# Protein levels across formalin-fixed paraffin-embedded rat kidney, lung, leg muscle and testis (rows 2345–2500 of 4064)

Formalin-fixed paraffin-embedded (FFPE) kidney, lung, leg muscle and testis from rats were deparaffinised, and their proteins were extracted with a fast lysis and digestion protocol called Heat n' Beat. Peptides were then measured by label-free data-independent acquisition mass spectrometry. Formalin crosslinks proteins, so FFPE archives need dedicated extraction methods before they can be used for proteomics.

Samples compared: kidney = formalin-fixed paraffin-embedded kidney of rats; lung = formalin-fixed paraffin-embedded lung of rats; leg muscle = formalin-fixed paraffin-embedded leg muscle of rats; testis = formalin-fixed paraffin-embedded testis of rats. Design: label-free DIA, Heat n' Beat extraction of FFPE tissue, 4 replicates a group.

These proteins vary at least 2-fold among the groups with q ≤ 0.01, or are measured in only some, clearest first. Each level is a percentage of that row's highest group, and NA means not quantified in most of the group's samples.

| gene | accession | name | kidney | lung | leg muscle | testis |
| --- | --- | --- | --- | --- | --- | --- |
| ENSRNOG00000070657 | A0A8I6AIB5 |  | 22 | NA | NA | 100 |
| Lta4h | P30349 | Leukotriene A-4 hydrolase | 54 | 100 | 43 | 54 |
| Gusb | P06760 | Beta-glucuronidase | 89 | 100 | 58 | 35 |
| Afg3l2 | A0A8I5ZLF3 |  | 100 | 39 | 74 | 72 |
| Bsdc1 | D4A3M7 | BSD domain containing 1 | 46 | 34 | NA | 100 |
| Arhgef2 | Q5FVC2 | Rho guanine nucleotide exchange factor 2 | 34 | 100 | 27 | 74 |
| Fat1 | A0A8I6ADX6 | FAT atypical cadherin 1 | 100 | 18 | 15 | NA |
| Ddx5 | A0A8I5ZKV9 |  | 49 | 55 | 33 | 100 |
| Fads3 | Q8K1P9 | Fatty acid desaturase 3 | 23 | 100 | NA | NA |
| Ngly1 | Q5XI55 | Peptide-N(4)-(N-acetyl-beta-glucosaminyl)asparagine amidase | 56 | 37 | 27 | 100 |
| Dtx3l | D3Z8X6 | E3 ubiquitin-protein ligase | 43 | 100 | 62 | 28 |
| Ufl1 | B2GV24 | E3 UFM1-protein ligase 1 | 38 | 38 | 35 | 100 |
| Hprt1 | P27605 | Hypoxanthine-guanine phosphoribosyltransferase | 47 | 46 | 46 | 100 |
| Epn2 | A0A0G2JXY9 | Epsin 2 | 34 | 100 | NA | 49 |
| Epm2aip1 | F1M471 | EPM2A interacting protein 1 | 36 | 43 | 100 | 32 |
| Puf60 | A0A8I5ZME8 | Poly(U)-binding-splicing factor PUF60 | 46 | 59 | 33 | 100 |
| Clec3b | D3ZUU6 |  | 28 | 84 | 100 | 14 |
| Acad9 | B1WC61 | Complex I assembly factor ACAD9, mitochondrial | 77 | 41 | 50 | 100 |
| Dcaf5 | A0A8I6AVX6 | DDB1- and CUL4-associated factor 5 | 38 | 23 | NA | 100 |
| Snrpd2 | F7FB70 | Small nuclear ribonucleoprotein Sm D2 | 40 | 58 | 32 | 100 |
| Epb41l1 | A0A0G2K0B2 | Erythrocyte membrane protein band 4.1-like 1 | 100 | 38 | NA | NA |
| Ccdc51 | Q5PPN7 | Mitochondrial potassium channel | 100 | 21 | NA | 9 |
| Mtm1 | Q6AXQ4 | Myotubularin | 74 | 28 | 100 | 34 |
| Ganab | D3ZAN3 | Glucosidase II alpha subunit | 100 | 70 | 36 | 84 |
| Supt16h | A0A8I5ZJ57 |  | 36 | 61 | 61 | 100 |
| Habp4 | A1L1K8 | Intracellular hyaluronan-binding protein 4 | 42 | 27 | NA | 100 |
| Pfas | D4AB17 | Phosphoribosylformylglycinamidine synthase | 42 | 60 | 31 | 100 |
| Prune2 | A0A8I6A8C3 |  | 15 | 100 | 42 | 21 |
| Api5 | B1WC49 | Apoptosis inhibitor 5 | 39 | 55 | 32 | 100 |
| Sarnp | Q498U4 | SAP domain-containing ribonucleoprotein | 38 | 58 | 34 | 100 |
| Pals2 | A0A0G2K4N7 | Protein associated with LIN7 2, MAGUK p55 family member | 100 | 28 | NA | 96 |
| Glb1l | B1WBS6 | Galactosidase, beta 1-like | NA | 22 | NA | 100 |
| Kifc1 | Q5XI63 | Kinesin-like protein KIFC1 | 25 | 39 | NA | 100 |
| Bub3 | A0A8I5ZYB5 | BUB3 mitotic checkpoint protein | 46 | 50 | 31 | 100 |
| Csnk2b | P67874 | Casein kinase II subunit beta | 49 | 37 | 42 | 100 |
| Emd | Q6PCU4 | Emerin | 42 | 100 | 65 | 26 |
| Rnf7 | A0A8I6AAL1 |  | 38 | 45 | 91 | 100 |
| Prcp | A0A8I6AN30 |  | 28 | 100 | NA | 42 |
| Atxn10 | Q9ER24 | Ataxin-10 | 31 | 29 | 19 | 100 |
| Pgd | P85968 | 6-phosphogluconate dehydrogenase, decarboxylating | 100 | 94 | 43 | 51 |
| Cdc42bpb | Q7TT49 | Serine/threonine-protein kinase MRCK beta | 94 | 100 | 35 | 57 |
| Abraxas2 | A0A8I6A074 | Abraxas 2, BRISC complex subunit | 82 | 81 | 100 | 35 |
| Nck1 | B2RZ33 | Cytoplasmic protein | 48 | 84 | 37 | 100 |
| Phip | F1M3B3 | Pleckstrin homology domain interacting protein | 26 | 100 | NA | 41 |
| Ppp1r12a | A0A0G2JWJ0 | Protein phosphatase 1 regulatory subunit | 41 | 100 | 46 | 43 |
| Echdc3 | Q3MIE0 | Enoyl-CoA hydratase domain-containing protein 3, mitochondrial | 100 | 24 | 59 | 12 |
| Pycr2 | Q6AY23 | Pyrroline-5-carboxylate reductase 2 | 21 | 22 | 100 | 97 |
| Ift56 | Q5U2N8 | Intraflagellar transport protein 56 | 18 | 18 | NA | 100 |
| Hp1bp3 | Q6P747 | Heterochromatin protein 1-binding protein 3 | 67 | 100 | 49 | 32 |
| Acp2 | F7F1A3 | Lysosomal acid phosphatase | 100 | 44 | NA | 30 |
| Lmnb2 | D3ZLC1 | Lamin B2 | 61 | 100 | 64 | 34 |
| Hbs1l | Q6AXM7 | HBS1-like protein | 50 | 40 | 42 | 100 |
| Nfix | A0A8I6G7L6 | Nuclear factor 1 | 58 | 100 | 58 | 30 |
| Rab5c | B0BNK1 | small monomeric GTPase | 100 | 97 | 47 | 53 |
| Sult1a1 | P17988 | Sulfotransferase 1A1 | 48 | 100 | 32 | 64 |
| Aldh3a2 | P30839 | Aldehyde dehydrogenase family 3 member A2 | 68 | 100 | 44 | 73 |
| Ddx19b | A0A8I6GAE6 | RNA helicase | 100 | NA | NA | 25 |
| Kif1a | F1M4A4 | Kinesin-like protein KIF1A | 56 | 64 | 100 | 32 |
| Zc3hav1 | F7F0B1 | Zinc finger CCCH-type antiviral protein 1 | 50 | 100 | 61 | 25 |
| Sdhc | A0A8I5Y7P2 | Succinate dehydrogenase cytochrome b560 subunit, mitochondrial | 100 | NA | NA | 12 |
| Mrpl13 | Q5XFW4 | Mitochondrial ribosomal protein L13 | 100 | 35 | 88 | 53 |
| Slc29a3 | Q80WK7 | Equilibrative nucleoside transporter 3 | 100 | NA | NA | 23 |
| Cars1 | A0A8I5Y9V4 | Cysteine--tRNA ligase, cytoplasmic | 39 | 50 | 74 | 100 |
| Tmem184a | Q4QQS1 | Transmembrane protein 184A | 36 | 30 | 100 | 26 |
| LOC100911361 | D4A6A2 | Heterogeneous nuclear ribonucleoprotein A3 | 56 | 74 | 35 | 100 |
| Oxa1l | A0A8I6AQW6 |  | 100 | NA | NA | 22 |
| Nagk | P81799 | N-acetyl-D-glucosamine kinase | 100 | 55 | 27 | 51 |
| Ptprf | A0A0G2JT62 | Receptor-type tyrosine-protein phosphatase F | 66 | 100 | NA | 24 |
| Efhc1 | D3ZD71 | EF-hand domain containing 1 | 23 | 17 | NA | 100 |
| Aimp2 | Q32PX2 | Aminoacyl tRNA synthase complex-interacting multifunctional protein 2 | 49 | 42 | 52 | 100 |
| Ubfd1 | G3V8E4 | Ubiquitin family domain containing 1 | 36 | 34 | 100 | 50 |
| Flii | F7F0E5 | FLII, actin remodeling protein | 43 | 100 | 70 | 51 |
| Ppif | P29117 | Peptidyl-prolyl cis-trans isomerase F, mitochondrial | 100 | NA | 53 | 23 |
| Slc25a20 | P97521 | Mitochondrial carnitine/acylcarnitine carrier protein | 100 | 22 | 63 | 92 |
| Zswim8 | A0A0G2K9R0 | Zinc finger, SWIM-type containing 8 | 22 | 100 | NA | 78 |
| Tmpo | A0A8I6GF99 |  | 51 | 100 | 54 | 36 |
| Dynll1 | P63170 | Dynein light chain 1, cytoplasmic | 27 | 47 | 28 | 100 |
| Castor1 | Q5BJZ0 | Cytosolic arginine sensor for mTORC1 subunit 1 | 100 | 42 | NA | 15 |
| Card19 | A0A0G2K7J6 | Caspase recruitment domain-containing protein 19 | 81 | 30 | 100 | NA |
| Rpa1 | A0A0G2KAT3 | Replication protein A subunit | 31 | 61 | 59 | 100 |
| Afap1l2 | A0A8I5ZSJ9 | Actin filament-associated protein 1-like 2 | 31 | 100 | NA | NA |
| Jmjd8 | Q6AY40 | JmjC domain-containing protein 8 | 28 | NA | NA | 100 |
| Oxsm | G3V6R7 | 3-oxoacyl-[acyl-carrier-protein] synthase, mitochondrial | 100 | 25 | 54 | 26 |
| Cog6 | Q68FP9 | Conserved oligomeric Golgi complex subunit 6 | 54 | 58 | 29 | 100 |
| Cops8 | Q6P4Z9 | COP9 signalosome complex subunit 8 | 47 | 35 | 69 | 100 |
| Ppp4r2 | D4A8H5 | Protein phosphatase 4, regulatory subunit 2 | 35 | 47 | NA | 100 |
| Jam3 | Q68FQ2 | Junctional adhesion molecule C | 32 | NA | NA | 100 |
| Tsc22d1 | A0A8I6AF76 |  | 47 | 60 | 28 | 100 |
| Pde3a | Q62865 | cGMP-inhibited 3',5'-cyclic phosphodiesterase 3A | 18 | 100 | NA | NA |
| Armc8 | F1M943 | Armadillo repeat-containing protein 8 | 43 | 41 | 59 | 100 |
| Il33 | Q66H70 | Interleukin-33 | 25 | 100 | NA | NA |
| Pacs1 | O88588 | Phosphofurin acidic cluster sorting protein 1 | 40 | 73 | NA | 100 |
| Gsk3a | P18265 | Glycogen synthase kinase-3 alpha | 28 | 36 | 43 | 100 |
| Ccs | A0A0G2JSZ9 | Superoxide dismutase copper chaperone | 38 | 34 | 27 | 100 |
| Efemp1 | A0A8I6A1M7 | EGF-containing fibulin-like extracellular matrix protein 1 | 19 | 100 | NA | 36 |
| Glipr2 | A0A8I5ZJ62 | Golgi-associated plant pathogenesis-related protein 1 | 27 | 100 | NA | 41 |
| Cert1 | A0A8I5ZRB1 | Ceramide transfer protein | 54 | 100 | 86 | 41 |
| Pacs2 | A0A8I6A754 | Phosphofurin acidic cluster sorting protein 2 | 36 | 59 | 96 | 100 |
| Cdh6 | F1LQP8 | Cadherin-6 | 100 | NA | NA | 26 |
| Znrd2 | D3ZG88 | Zinc ribbon domain containing 2 | 40 | 27 | 30 | 100 |
| Snx17 | Q6AYS6 | Sorting nexin-17 | 100 | 70 | 85 | 35 |
| Ywhag | P61983 | 14-3-3 protein gamma | 44 | 57 | 100 | 36 |
| Eif1b | F7F4Q4 | Eukaryotic translation initiation factor 1B | 40 | 29 | 35 | 100 |
| Tpt1 | P63029 | Translationally-controlled tumor protein | 43 | 41 | 100 | 56 |
| Gnai3 | P08753 | Guanine nucleotide-binding protein G(i) subunit alpha-3 | 100 | 82 | 25 | 35 |
| Rab27b | Q99P74 | Ras-related protein Rab-27B | 26 | 100 | NA | NA |
| Ppih | A0A8I5ZMT9 |  | 44 | 41 | 46 | 100 |
| Mrps5 | A0A0G2K591 | Small ribosomal subunit protein uS5m | 96 | 30 | 100 | 60 |
| Cdk18 | O35832 | Cyclin-dependent kinase 18 | 100 | NA | NA | 26 |
| Chmp4b | A0A8I5ZP83 | Charged multivesicular body protein 4B | 41 | 100 | 63 | 87 |
| Pnkp | A0A8I6AJP5 | Polynucleotide kinase 3'-phosphatase | 41 | 58 | 46 | 100 |
| Hook3 | A0A8I5ZWS4 | Protein Hook homolog 3 | 52 | 88 | 100 | 25 |
| Kpna4 | F7FQB8 | Karyopherin subunit alpha 4 | 43 | 55 | 65 | 100 |
| Derpc | B2RYL1 | Decreased expression in renal and prostate cancer protein | 35 | 56 | NA | 100 |
| Ssrp1 | A0A8L2Q6E8 | FACT complex subunit SSRP1 | 35 | 60 | 46 | 100 |
| Cald1 | A0A8I6AMH6 | Caldesmon 1 | 52 | 100 | 42 | 44 |
| Eif3j | A0JPM9 | Eukaryotic translation initiation factor 3 subunit J | 50 | 55 | 100 | 43 |
| Ubap2 | A0A0G2JYD1 | Ubiquitin-associated protein 2 | 41 | 37 | 100 | 82 |
| Mri1 | Q5HZE4 | Methylthioribose-1-phosphate isomerase | 100 | 59 | 64 | 40 |
| Plcl1 | Q62688 | Inactive phospholipase C-like protein 1 | 100 | NA | NA | 35 |
| Espn | Q63618 | Espin | 24 | NA | 29 | 100 |
| Acox2 | A0A8I6AM11 | Acyl-coenzyme A oxidase | 100 | NA | NA | 25 |
| Vnn1 | Q4KLZ0 | Pantetheinase | 100 | 96 | NA | 41 |
| Ppfibp2 | A0A0G2K383 | PPFIA binding protein 2 | 69 | 100 | 72 | 32 |
| Mcts1 | Q4G009 | Malignant T-cell-amplified sequence 1 | 56 | 63 | 100 | 38 |
| Slco4c1 | F1LRH8 | Solute carrier organic anion transporter family member | 100 | 21 | NA | NA |
| C9h2orf88 | D3ZBW5 | Small membrane A-kinase anchor protein | 15 | NA | NA | 100 |
| Clns1a | Q6P9X1 | Methylosome subunit pICln | 36 | 47 | 54 | 100 |
| Nr2f2 | O09018 | COUP transcription factor 2 | 100 | 75 | NA | 24 |
| Slmap | A0A0G2JWA5 | Sarcolemmal membrane-associated protein | 25 | 55 | 72 | 100 |
| Inpp5a | D3ZZX1 | Inositol polyphosphate-5-phosphatase A | 28 | 100 | NA | 57 |
| Mvd | Q62967 | Diphosphomevalonate decarboxylase | 50 | 35 | 38 | 100 |
| Alyref | M0RBB1 | Aly/REF export factor | 42 | 65 | 46 | 100 |
| Ifitm2 | Q9R175 | Interferon induced transmembrane protein 3 | 48 | 100 | NA | 24 |
| Bhmt | O09171 | Betaine--homocysteine S-methyltransferase 1 | 100 | 23 | 61 | 41 |
| Rangap1 | A0A0G2K5R3 | Ran GTPase-activating protein 1 | 44 | 51 | 32 | 100 |
| Scin | E9PU64 | Scinderin | 100 | 25 | NA | NA |
| Lamb3 | F1LPI5 | Laminin subunit beta-3 | NA | 100 | 20 | 16 |
| Myo5a | A0A0G2K4Y7 |  | 100 | 46 | NA | 28 |
| Ccdc93 | Q5BJT7 | Coiled-coil domain-containing protein 93 | 100 | 66 | 80 | 33 |
| Psmb7 | Q9JHW0 | Proteasome subunit beta type-7 | 65 | 35 | 60 | 100 |
| Dnah2 | A0A0G2JYL5 | Dynein axonemal heavy chain 2 | NA | 100 | NA | 26 |
| Otud4 | F1M7Q7 | ubiquitinyl hydrolase 1 | 29 | 46 | 100 | 68 |
| Fyco1 | D3Z9D2 | FYVE and coiled-coil domain-containing protein 1 | 40 | 46 | 63 | 100 |
| Ggcx | O88496 | Vitamin K-dependent gamma-carboxylase | 100 | 60 | NA | 27 |
| Sh3bp1 | D3ZFJ3 | SH3 domain-binding protein 1 | 27 | 100 | NA | NA |
| G6pc1 | A0A8I5ZP59 | Proteasome activator complex subunit 3 | 46 | 31 | NA | 100 |
| Pold2 | Q6AXY4 | DNA polymerase delta subunit 2 | 33 | 63 | NA | 100 |
| Mrpl21 | A0A8I5ZYV7 | Large ribosomal subunit protein bL21m | 100 | 34 | 66 | 56 |
| Tubb1 | M0R8B6 | Tubulin beta chain | 41 | 82 | 31 | 100 |
| Gnb1 | P54311 | Guanine nucleotide-binding protein G(I)/G(S)/G(T) subunit beta-1 | 61 | 100 | 36 | 46 |
| Llgl1 | G3V6I1 | Lethal(2) giant larvae protein homolog 1 | 55 | 100 | NA | 25 |
| Mrpl18 | A0A8I5Y0J7 | Large ribosomal subunit protein uL18m | 98 | 30 | 100 | 47 |
| Prkacb | P68182 | cAMP-dependent protein kinase catalytic subunit beta | 64 | 100 | 78 | 31 |
| Lgalsl | B4F7A3 | Galectin | 91 | 57 | 100 | 34 |
| Map4 | A0A0G2JW88 | Microtubule-associated protein | 36 | 100 | 61 | 45 |